Human stool lipids under omnivore, vegan and exclusive enteral nutrition diets

Stool lipids were measured by C8 reversed-phase LC-MS in healthy adults given one of three diets. These were a controlled omnivore diet, the participants' own vegan diet, or Modulen, a milk-based enteral formula without fiber. The study also included an antibiotic and polyethylene glycol purge to deplete gut microbes, and samples taken across that intervention are combined. Lipids are named by headgroup and total acyl carbons and double bonds.

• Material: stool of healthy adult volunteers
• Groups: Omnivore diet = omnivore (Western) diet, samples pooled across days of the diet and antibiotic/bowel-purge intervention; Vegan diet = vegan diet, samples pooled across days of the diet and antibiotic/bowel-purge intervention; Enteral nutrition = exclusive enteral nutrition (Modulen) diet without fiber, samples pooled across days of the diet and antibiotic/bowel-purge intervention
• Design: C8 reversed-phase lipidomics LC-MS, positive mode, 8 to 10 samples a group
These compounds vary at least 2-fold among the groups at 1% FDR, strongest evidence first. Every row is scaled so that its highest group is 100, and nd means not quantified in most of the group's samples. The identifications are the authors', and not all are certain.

name	Omnivore diet	Vegan diet	Enteral nutrition
TG 54:8	19	100	<1
TG 54:6	23	100	4
TG 42:0	5	52	100
CE 22:6	63	4	100
TG 52:0	100	8	8
TG 54:5	27	100	7
TG 54:3	23	100	9
DG 36:4	21	100	7
TG 52:5	28	100	6
DG 36:3	22	100	8
TG 54:4	27	100	9
PC 30:0	21	7	100
TG 54:7	31	100	6
TG 50:0	100	5	18
TG 44:2	6	36	100
TG 54:2	25	100	9
TG 47:0	17	5	100
N-Palmitoyl ethanolamine	11	13	100
TG 52:6	19	100	5
DG 36:2	24	100	11
TG 52:3	30	100	12
PC 38:6	11	2	100
TG 52:2	26	100	14
TG 56:3	33	100	16
TG 47:1	12	9	100
TG 55:3	14	100	8
MG 16:1	35	14	100
PC 32:1	16	6	100
TG 46:3	9	38	100
TG 56:8	12	5	100
TG 56:4	31	100	17
TG 52:4	37	100	18
TG 56:7	13	7	100
TG 54:1	64	100	14
TG 46:1	14	19	100
TG 44:1	13	25	100
TG 46:0	25	8	100
TG 49:0	37	8	100
TG 51:0	100	6	45
TG 49:1	18	16	100
DG 34:2	30	100	22
TG 56:5	37	100	16
TG 56:1	53	100	17
TG 46:2	14	35	100
TG 55:2	13	100	16
DG 34:3	28	100	19
PE 36:0	14	3	100
DG 36:1	30	100	22
TG 45:1	13	21	100
PC 36:4	12	57	100
PE 32:0	17	30	100
PE 34:0	31	18	100
Sphingosine	46	19	100
TG 48:4	10	100	35
TG 45:0	19	24	100
PC 32:0	33	21	100
TG 58:6	10	100	13
PC 38:3	11	11	100
DG 34:1	33	100	32
LPC 20:3	40	28	100
LPC 14:0	22	11	100
CE 20:5	28	10	100
PC 36:3	24	77	100
TG 50:2	41	100	32
CE 16:0	82	28	100
SM 18:1;O2/14:0	63	21	100
PC 34:2	25	38	100
TG 53:3	35	100	35
Cer 18:1;O2/22:0	68	19	100
SM 18:1;O2/20:0	81	20	100
TG 46:4	12	28	100
TG 48:0	77	19	100
CE 14:0	31	20	100
PC 38:4	25	14	100
LPC 18:2	26	100	27
PC 34:0	58	22	100
TG 44:0	13	13	100
LPE 18:2	20	100	15
TG 56:2	55	100	37
CE 18:0	74	100	32
SM 18:1;O2/18:0	100	24	61
TG 48:1	31	31	100
TG 52:1	73	100	34
Cer 18:1;O2/24:0	61	27	100
LPC 18:1	30	100	68
PC 34:1	36	42	100
TG 50:3	57	100	42
PC 36:2	33	100	97
SM 18:1;O2/22:0	67	26	100
LPC 16:0	56	44	100
TG 56:6	33	36	100
TG 50:4	49	100	36
CE 22:5	88	31	100
TG 51:1	38	29	100
DG 30:0	42	44	100
TG 50:5	40	100	36
CE 20:3	62	100	38
Cer 18:1;O2/16:0	82	43	100
TG 51:3	55	100	49

Highly unsaturated triglycerides and diglycerides (TG 54:5 to 54:8, DG 36:3 and 36:4) are highest on the vegan diet, consistent with plant oils rich in linoleic and linolenic acid. Fully saturated TG 50:0 and 52:0 peak on the omnivore diet. Shorter-chain and odd-chain triglycerides such as TG 42:0, 44:2 and 47:0 peak with the enteral formula.